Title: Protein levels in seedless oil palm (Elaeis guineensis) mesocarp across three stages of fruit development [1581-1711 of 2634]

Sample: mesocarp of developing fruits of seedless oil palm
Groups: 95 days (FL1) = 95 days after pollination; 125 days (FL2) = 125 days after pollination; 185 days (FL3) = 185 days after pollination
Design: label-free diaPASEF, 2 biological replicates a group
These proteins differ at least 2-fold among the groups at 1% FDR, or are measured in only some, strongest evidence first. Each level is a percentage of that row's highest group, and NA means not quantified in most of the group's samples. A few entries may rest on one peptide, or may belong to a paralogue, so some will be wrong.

ncbi_105046823 – XP_010923854.3 CASP-like protein 2D1; 95 days (FL1) = 31, 125 days (FL2) = 35, 185 days (FL3) = 100
ncbi_105053604 – XP_010933142.1 purple acid phosphatase isoform X1; 95 days (FL1) = 35, 125 days (FL2) = 47, 185 days (FL3) = 100
ncbi_105038194 – XP_010912217.1 AT-hook motif nuclear-localized protein 10; 95 days (FL1) = 100, 125 days (FL2) = 40, 185 days (FL3) = NA
ncbi_105055901 – XP_010936221.2 cytochrome c oxidase subunit 6a, mitochondrial; 95 days (FL1) = 100, 125 days (FL2) = 81, 185 days (FL3) = 41
ncbi_105038362 – XP_010912456.1 importin subunit beta-1; 95 days (FL1) = 41, 125 days (FL2) = 60, 185 days (FL3) = 100
ncbi_105049182 – XP_010927051.1 glutaredoxin-C8; 95 days (FL1) = 80, 125 days (FL2) = 36, 185 days (FL3) = 100
ncbi_105033208 – XP_010906199.1 protein DEK isoform X1; 95 days (FL1) = 100, 125 days (FL2) = 61, 185 days (FL3) = 36
ncbi_105056220 – XP_010936642.1 uncharacterized protein LOC105056220 isoform X1; 95 days (FL1) = 34, 125 days (FL2) = 42, 185 days (FL3) = 100
ncbi_105057419 – XP_010938324.2 UDP-glycosyltransferase 91C1; 95 days (FL1) = 30, 125 days (FL2) = 57, 185 days (FL3) = 100
ncbi_105044361 – XP_010920526.1 protein TOC75-3, chloroplastic; 95 days (FL1) = 40, 125 days (FL2) = 66, 185 days (FL3) = 100
ncbi_105061020 – XP_010943230.1 upstream activation factor subunit spp27; 95 days (FL1) = 100, 125 days (FL2) = 95, 185 days (FL3) = 36
ncbi_105045756 – XP_010922440.1 protein GPR107; 95 days (FL1) = 32, 125 days (FL2) = 79, 185 days (FL3) = 100
ncbi_105032928 – XP_019705615.1 protein RETICULATA-RELATED 1, chloroplastic; 95 days (FL1) = 100, 125 days (FL2) = 75, 185 days (FL3) = 33
ncbi_105032364 – XP_010905108.1 probable ascorbate-specific transmembrane electron transporter 1; 95 days (FL1) = 100, 125 days (FL2) = 38, 185 days (FL3) = 91
ncbi_105036458 – XP_010910529.1 purple acid phosphatase isoform X1; 95 days (FL1) = 39, 125 days (FL2) = 43, 185 days (FL3) = 100
ncbi_105053525 – XP_010933034.1 pectin acetylesterase 7; 95 days (FL1) = 86, 125 days (FL2) = 33, 185 days (FL3) = 100
ncbi_105053914 – XP_019709050.1 polyadenylate-binding protein 2 isoform X1; 95 days (FL1) = 100, 125 days (FL2) = 64, 185 days (FL3) = 36
ncbi_105036013 – XP_029118866.1 protein COP1 SUPPRESSOR 2; 95 days (FL1) = 100, 125 days (FL2) = 38, 185 days (FL3) = 37
ncbi_105049454 – XP_010927400.1 polypyrimidine tract-binding protein homolog 3; 95 days (FL1) = 35, 125 days (FL2) = 58, 185 days (FL3) = 100
ncbi_105054572 – XP_010934408.1 probable inactive purple acid phosphatase 29; 95 days (FL1) = 100, 125 days (FL2) = 86, 185 days (FL3) = 39
ncbi_105044570 – XP_010920803.1 importin-11 isoform X1; 95 days (FL1) = NA, 125 days (FL2) = 37, 185 days (FL3) = 100
ncbi_105059662 – XP_010941346.2 uncharacterized protein LOC105059662; 95 days (FL1) = 100, 125 days (FL2) = 62, 185 days (FL3) = 38
ncbi_105054480 – XP_010934306.1 60S ribosomal protein L14-2 isoform X1; 95 days (FL1) = 100, 125 days (FL2) = 38, 185 days (FL3) = 39
ncbi_105042514 – XP_010918072.1 uncharacterized protein LOC105042514; 95 days (FL1) = 56, 125 days (FL2) = 34, 185 days (FL3) = 100
ncbi_105038819 – XP_010913027.1 LOW QUALITY PROTEIN: sphingosine-1-phosphate lyase; 95 days (FL1) = 32, 125 days (FL2) = 61, 185 days (FL3) = 100
ncbi_105056391 – XP_010936872.1 UV-B-induced protein At3g17800, chloroplastic; 95 days (FL1) = NA, 125 days (FL2) = 38, 185 days (FL3) = 100
ncbi_105053618 – XP_010933166.1 putative ripening-related protein 2; 95 days (FL1) = 100, 125 days (FL2) = 61, 185 days (FL3) = 33
ncbi_105052017 – XP_010931001.1 transcription factor VIP1; 95 days (FL1) = 100, 125 days (FL2) = 60, 185 days (FL3) = 37
ncbi_105045882 – XP_010922611.1 protein TIC 56, chloroplastic; 95 days (FL1) = 45, 125 days (FL2) = 33, 185 days (FL3) = 100
ncbi_105042656 – XP_010918245.1 phosphoinositide phosphatase SAC6 isoform X1; 95 days (FL1) = 33, 125 days (FL2) = 42, 185 days (FL3) = 100
ncbi_105044747 – XP_010921045.1 PRA1 family protein B3; 95 days (FL1) = 100, 125 days (FL2) = NA, 185 days (FL3) = 40
ncbi_105032523 – XP_010905285.1 peroxidase 35; 95 days (FL1) = 100, 125 days (FL2) = 44, 185 days (FL3) = 37
ncbi_105056267 – XP_010936705.1 phosphatidylinositol 3-kinase, root isoform isoform X1; 95 days (FL1) = NA, 125 days (FL2) = 38, 185 days (FL3) = 100
ncbi_105060112 – XP_010942028.1 coatomer subunit gamma-2 isoform X1; 95 days (FL1) = 42, 125 days (FL2) = 56, 185 days (FL3) = 100
ncbi_105059047 – XP_010940492.1 probable aquaporin PIP1-2; 95 days (FL1) = 100, 125 days (FL2) = 50, 185 days (FL3) = 34
ncbi_105046391 – XP_010923265.1 zingipain-2; 95 days (FL1) = 100, 125 days (FL2) = 77, 185 days (FL3) = 35
ncbi_105050551 – XP_019707886.1 uncharacterized protein LOC105050551 isoform X1; 95 days (FL1) = 34, 125 days (FL2) = 58, 185 days (FL3) = 100
ncbi_105038937 – XP_010913170.1 beta-1,2-xylosyltransferase RCN11; 95 days (FL1) = NA, 125 days (FL2) = 36, 185 days (FL3) = 100
ncbi_105036846 – XP_010910878.1 patellin-3 isoform X1; 95 days (FL1) = 62, 125 days (FL2) = 43, 185 days (FL3) = 100
ncbi_105048973 – XP_010926792.1 glutamic acid-rich protein isoform X1; 95 days (FL1) = 100, 125 days (FL2) = 53, 185 days (FL3) = 32
ncbi_105039098 – XP_010913399.1 LOW QUALITY PROTEIN: STOREKEEPER protein-like; 95 days (FL1) = 86, 125 days (FL2) = 100, 185 days (FL3) = 40
ncbi_109505478 – XP_019703757.1 probable mannitol dehydrogenase; 95 days (FL1) = 50, 125 days (FL2) = 100, 185 days (FL3) = 35
ncbi_105058141 – XP_019710590.1 ATP-dependent Clp protease proteolytic subunit 6, chloroplastic; 95 days (FL1) = 43, 125 days (FL2) = 57, 185 days (FL3) = 100
ncbi_105058068 – XP_010939149.1 biotin carboxyl carrier protein of acetyl-CoA carboxylase, chloroplastic isoform X1; 95 days (FL1) = 40, 125 days (FL2) = 100, 185 days (FL3) = 63
ncbi_105055869 – XP_010936181.1 putative uridine kinase C227.14 isoform X1; 95 days (FL1) = 43, 125 days (FL2) = 35, 185 days (FL3) = 100
ncbi_105052304 – XP_010931377.1 vacuolar-sorting receptor 1; 95 days (FL1) = 33, 125 days (FL2) = 100, 185 days (FL3) = 53
ncbi_105045033 – XP_010921496.1 uncharacterized protein LOC105045033; 95 days (FL1) = 100, 125 days (FL2) = 29, 185 days (FL3) = 100
ncbi_105033671 – XP_010906864.1 eukaryotic translation initiation factor 5A; 95 days (FL1) = 100, 125 days (FL2) = 74, 185 days (FL3) = 43
ncbi_105033103 – XP_010906056.1 60S acidic ribosomal protein P1; 95 days (FL1) = 100, 125 days (FL2) = 86, 185 days (FL3) = 33
ncbi_105041605 – XP_010916861.2 LOW QUALITY PROTEIN: UDP-glycosyltransferase 88F3-like; 95 days (FL1) = 100, 125 days (FL2) = NA, 185 days (FL3) = 39
ncbi_105047125 – XP_029120969.1 proline-, glutamic acid- and leucine-rich protein 1; 95 days (FL1) = 100, 125 days (FL2) = 44, 185 days (FL3) = 41
ncbi_105044122 – XP_029120077.1 transcription initiation factor IIB isoform X1; 95 days (FL1) = 58, 125 days (FL2) = 100, 185 days (FL3) = 40
ncbi_105040303 – XP_010915075.1 dehydrogenase/reductase SDR family member 12; 95 days (FL1) = 31, 125 days (FL2) = 59, 185 days (FL3) = 100
ncbi_105046356 – XP_029120701.1 probable mannose-1-phosphate guanylyltransferase 1 isoform X1; 95 days (FL1) = 37, 125 days (FL2) = 100, 185 days (FL3) = 89
ncbi_105048432 – XP_010926037.1 cleavage stimulating factor 64; 95 days (FL1) = 100, 125 days (FL2) = 71, 185 days (FL3) = 38
ncbi_105044770 – XP_010921077.1 uncharacterized protein LOC105044770 isoform X1; 95 days (FL1) = NA, 125 days (FL2) = 34, 185 days (FL3) = 100
ncbi_105040638 – XP_010915560.1 uncharacterized protein LOC105040638; 95 days (FL1) = 46, 125 days (FL2) = 37, 185 days (FL3) = 100
ncbi_105032205 – XP_010904886.1 uncharacterized protein LOC105032205 isoform X1; 95 days (FL1) = NA, 125 days (FL2) = 34, 185 days (FL3) = 100
ncbi_105045932 – XP_010922677.1 alanine--glyoxylate aminotransferase 2 homolog 3, mitochondrial; 95 days (FL1) = NA, 125 days (FL2) = 35, 185 days (FL3) = 100
ncbi_105054470 – XP_010934290.1 long-chain-alcohol oxidase FAO2; 95 days (FL1) = NA, 125 days (FL2) = 30, 185 days (FL3) = 100
ncbi_105044799 – XP_010921116.1 5-amino-6-(5-phospho-D-ribitylamino)uracil phosphatase, chloroplastic; 95 days (FL1) = NA, 125 days (FL2) = 35, 185 days (FL3) = 100
ncbi_105033920 – XP_010907208.1 uncharacterized protein LOC105033920; 95 days (FL1) = 40, 125 days (FL2) = 53, 185 days (FL3) = 100
ncbi_105040685 – XP_019705100.1 protein HEADING DATE 3A isoform X1; 95 days (FL1) = 43, 125 days (FL2) = 52, 185 days (FL3) = 100
ncbi_105054906 – NP_001306842.1 catalase isozyme 2; 95 days (FL1) = 43, 125 days (FL2) = 100, 185 days (FL3) = 76
ncbi_105051360 – XP_010930052.1 trihelix transcription factor GT-1; 95 days (FL1) = 37, 125 days (FL2) = 100, 185 days (FL3) = NA
ncbi_105060158 – XP_010942068.1 uncharacterized protein LOC105060158 isoform X1; 95 days (FL1) = 100, 125 days (FL2) = 38, 185 days (FL3) = NA
ncbi_105042443 – XP_010917969.1 30S ribosomal protein S20, chloroplastic; 95 days (FL1) = 100, 125 days (FL2) = 33, 185 days (FL3) = 39
ncbi_105040362 – XP_010915151.1 uncharacterized protein LOC105040362; 95 days (FL1) = 41, 125 days (FL2) = 44, 185 days (FL3) = 100
ncbi_105039219 – XP_010913597.1 enolase 1, chloroplastic; 95 days (FL1) = 43, 125 days (FL2) = 47, 185 days (FL3) = 100
ncbi_105045873 – XP_010922601.1 ubiquitin-activating enzyme E1 1 isoform X1; 95 days (FL1) = 34, 125 days (FL2) = 75, 185 days (FL3) = 100
ncbi_105052582 – XP_010931737.1 transcription initiation factor TFIID subunit 13; 95 days (FL1) = 100, 125 days (FL2) = 35, 185 days (FL3) = 34
ncbi_105060305 – XP_010942268.1 D-aminoacyl-tRNA deacylase isoform X1; 95 days (FL1) = 33, 125 days (FL2) = 35, 185 days (FL3) = 100
ncbi_105050902 – XP_010929423.1 glucan endo-1,3-beta-glucosidase 6; 95 days (FL1) = 100, 125 days (FL2) = 63, 185 days (FL3) = 37
ncbi_105059514 – XP_010941138.1 ATP-dependent zinc metalloprotease FTSH 2, chloroplastic; 95 days (FL1) = 100, 125 days (FL2) = 73, 185 days (FL3) = 36
ncbi_105035347 – XP_010909197.1 actin; 95 days (FL1) = 34, 125 days (FL2) = 100, 185 days (FL3) = 100
ncbi_105054017 – XP_010933688.1 14 kDa proline-rich protein DC2.15-like; 95 days (FL1) = 100, 125 days (FL2) = 37, 185 days (FL3) = NA
ncbi_105035214 – XP_029117707.1 importin beta-like SAD2 isoform X1; 95 days (FL1) = 39, 125 days (FL2) = 51, 185 days (FL3) = 100
ncbi_105061169 – XP_010943439.1 uncharacterized protein LOC105061169 isoform X1; 95 days (FL1) = 53, 125 days (FL2) = 43, 185 days (FL3) = 100
ncbi_105047653 – XP_010924984.1 protein decapping 5 isoform X1; 95 days (FL1) = 100, 125 days (FL2) = 56, 185 days (FL3) = 32
ncbi_105059112 – XP_010940629.1 cell division cycle protein 48 homolog; 95 days (FL1) = 37, 125 days (FL2) = 100, 185 days (FL3) = 95
ncbi_105048984 – XP_010926812.1 glucose-6-phosphate 1-dehydrogenase, chloroplastic isoform X1; 95 days (FL1) = 34, 125 days (FL2) = 69, 185 days (FL3) = 100
ncbi_105034409 – XP_019702554.1 LOW QUALITY PROTEIN: ubiquitin-activating enzyme E1 1-like; 95 days (FL1) = 39, 125 days (FL2) = 69, 185 days (FL3) = 100
ncbi_105039832 – XP_010914424.1 40S ribosomal protein S21; 95 days (FL1) = 100, 125 days (FL2) = 67, 185 days (FL3) = 41
ncbi_105032323 – XP_010905039.1 enhancer of rudimentary homolog isoform X1; 95 days (FL1) = 100, 125 days (FL2) = NA, 185 days (FL3) = 41
ncbi_105041866 – XP_019705023.1 peptidyl-prolyl cis-trans isomerase FKBP53 isoform X1; 95 days (FL1) = 100, 125 days (FL2) = 46, 185 days (FL3) = 31
ncbi_105034170 – XP_010907522.1 probable sugar phosphate/phosphate translocator At3g11320; 95 days (FL1) = NA, 125 days (FL2) = 32, 185 days (FL3) = 100
ncbi_105032397 – XP_010905143.1 chloroplast envelope quinone oxidoreductase homolog; 95 days (FL1) = 61, 125 days (FL2) = 100, 185 days (FL3) = 36
ncbi_105036924 – XP_010910947.1 vacuolar protein-sorting-associated protein 33 homolog, partial; 95 days (FL1) = 43, 125 days (FL2) = 54, 185 days (FL3) = 100
ncbi_105054407 – XP_010934198.1 conserved oligomeric Golgi complex subunit 4; 95 days (FL1) = 38, 125 days (FL2) = 60, 185 days (FL3) = 100
ncbi_105038565 – XP_019701383.1 uncharacterized protein LOC105038565; 95 days (FL1) = 100, 125 days (FL2) = 57, 185 days (FL3) = 37
ncbi_105045658 – XP_010922320.1 triosephosphate isomerase, cytosolic isoform X1; 95 days (FL1) = 100, 125 days (FL2) = 72, 185 days (FL3) = 43
ncbi_105046410 – XP_029120788.1 uncharacterized protein C6C3.02c isoform X1; 95 days (FL1) = 100, 125 days (FL2) = 76, 185 days (FL3) = 40
ncbi_105045381 – XP_010921942.1 uncharacterized protein LOC105045381; 95 days (FL1) = NA, 125 days (FL2) = 40, 185 days (FL3) = 100
ncbi_105052666 – XP_010931869.1 organelle RRM domain-containing protein 2, mitochondrial isoform X1; 95 days (FL1) = 81, 125 days (FL2) = 100, 185 days (FL3) = 36
ncbi_105033388 – XP_010906451.1 endoglucanase 1; 95 days (FL1) = NA, 125 days (FL2) = 37, 185 days (FL3) = 100
ncbi_105048922 – XP_010926713.1 dynamin-related protein 3A; 95 days (FL1) = 40, 125 days (FL2) = 66, 185 days (FL3) = 100
ncbi_105039206 – XP_010913584.1 LOW QUALITY PROTEIN: RNA-binding protein 25; 95 days (FL1) = 98, 125 days (FL2) = 100, 185 days (FL3) = 35
ncbi_105048496 – XP_010926115.1 ubiquitin-conjugating enzyme E2 variant 1D; 95 days (FL1) = 41, 125 days (FL2) = 100, 185 days (FL3) = 38
ncbi_105032968 – XP_010905878.1 uncharacterized protein LOC105032968 isoform X1; 95 days (FL1) = 41, 125 days (FL2) = 55, 185 days (FL3) = 100
ncbi_105049109 – XP_010926970.1 uncharacterized protein LOC105049109; 95 days (FL1) = 39, 125 days (FL2) = 100, 185 days (FL3) = 96
ncbi_105041851 – XP_010917203.1 UMP-CMP kinase 3; 95 days (FL1) = 41, 125 days (FL2) = 100, 185 days (FL3) = 56
ncbi_105053070 – XP_010932392.1 transmembrane protein 87B; 95 days (FL1) = 38, 125 days (FL2) = 45, 185 days (FL3) = 100
ncbi_105041974 – XP_029119438.1 alpha-aminoadipic semialdehyde synthase; 95 days (FL1) = NA, 125 days (FL2) = 34, 185 days (FL3) = 100
ncbi_105045364 – XP_010921922.2 acyl carrier protein 2, mitochondrial; 95 days (FL1) = 100, 125 days (FL2) = 68, 185 days (FL3) = 32
ncbi_105035653 – XP_010909580.1 heavy metal-associated isoprenylated plant protein 39; 95 days (FL1) = 59, 125 days (FL2) = 37, 185 days (FL3) = 100
ncbi_109506733 – XP_019710950.1 uncharacterized protein LOC109506733; 95 days (FL1) = 100, 125 days (FL2) = 55, 185 days (FL3) = 43
ncbi_105055428 – XP_010935535.1 peroxidase 10; 95 days (FL1) = 31, 125 days (FL2) = 46, 185 days (FL3) = 100
ncbi_105045683 – XP_010922348.1 60S ribosomal protein L36-3; 95 days (FL1) = 100, 125 days (FL2) = 44, 185 days (FL3) = 41
ncbi_105032581 – XP_029116887.1 anthranilate synthase alpha subunit 1, chloroplastic isoform X1; 95 days (FL1) = 41, 125 days (FL2) = 60, 185 days (FL3) = 100
ncbi_105038525 – XP_010912657.1 cullin-associated NEDD8-dissociated protein 1; 95 days (FL1) = 31, 125 days (FL2) = 49, 185 days (FL3) = 100
ncbi_105037979 – XP_010911931.1 60S ribosomal protein L28-2; 95 days (FL1) = 100, 125 days (FL2) = 48, 185 days (FL3) = 41
ncbi_105059409 – XP_010940992.1 60S ribosomal protein L8; 95 days (FL1) = 100, 125 days (FL2) = 44, 185 days (FL3) = 66
ncbi_105051880 – XP_010930828.1 alpha-(1,4)-fucosyltransferase; 95 days (FL1) = NA, 125 days (FL2) = 39, 185 days (FL3) = 100
ncbi_105049759 – XP_010927804.2 chloride channel protein CLC-c; 95 days (FL1) = 44, 125 days (FL2) = 43, 185 days (FL3) = 100
ncbi_105059568 – XP_010941203.1 haloacid dehalogenase-like hydrolase domain-containing protein Sgpp; 95 days (FL1) = 44, 125 days (FL2) = 29, 185 days (FL3) = 100
ncbi_105054898 – XP_010934830.1 luminal-binding protein 4; 95 days (FL1) = 42, 125 days (FL2) = 85, 185 days (FL3) = 100
ncbi_105060693 – XP_010942799.1 eukaryotic translation initiation factor 3 subunit A; 95 days (FL1) = 100, 125 days (FL2) = 59, 185 days (FL3) = 32
ncbi_105058906 – XP_010940278.1 protein DJ-1 homolog D; 95 days (FL1) = 100, 125 days (FL2) = 43, 185 days (FL3) = 69
ncbi_105047250 – XP_010924389.1 ras-related protein RABA1f; 95 days (FL1) = 34, 125 days (FL2) = 50, 185 days (FL3) = 100
ncbi_105053407 – XP_010932836.1 ADP-ribosylation factor-like protein 5; 95 days (FL1) = NA, 125 days (FL2) = 36, 185 days (FL3) = 100
ncbi_105059095 – XP_010940596.1 peptidyl-prolyl cis-trans isomerase CYP19-3; 95 days (FL1) = 100, 125 days (FL2) = 65, 185 days (FL3) = 44
ncbi_105044631 – XP_010920897.1 lipid phosphate phosphatase gamma; 95 days (FL1) = 34, 125 days (FL2) = 33, 185 days (FL3) = 100
ncbi_105052424 – XP_010931522.1 dual specificity protein phosphatase 12; 95 days (FL1) = 31, 125 days (FL2) = 57, 185 days (FL3) = 100
ncbi_105041676 – XP_010916966.1 4-alpha-glucanotransferase DPE1, chloroplastic/amyloplastic isoform X1; 95 days (FL1) = 48, 125 days (FL2) = 35, 185 days (FL3) = 100
ncbi_105048092 – XP_010925588.1 uncharacterized protein LOC105048092; 95 days (FL1) = 100, 125 days (FL2) = 94, 185 days (FL3) = 31
ncbi_105054868 – XP_010934798.1 cleavage and polyadenylation specificity factor subunit 2; 95 days (FL1) = 40, 125 days (FL2) = 100, 185 days (FL3) = 63
ncbi_105059547; 95 days (FL1) = 100, 125 days (FL2) = 66, 185 days (FL3) = 37
ncbi_105032270 – XP_010904970.1 embryonic protein DC-8 isoform X1; 95 days (FL1) = 33, 125 days (FL2) = NA, 185 days (FL3) = 100
ncbi_105052912 – XP_010932202.1 uncharacterized protein At4g06744; 95 days (FL1) = 100, 125 days (FL2) = 77, 185 days (FL3) = 34
ncbi_105060672 – XP_010942771.1 coatomer subunit gamma-2; 95 days (FL1) = 42, 125 days (FL2) = 59, 185 days (FL3) = 100
ncbi_105048058 – XP_010925548.1 transcription factor MYBS3; 95 days (FL1) = 29, 125 days (FL2) = 75, 185 days (FL3) = 100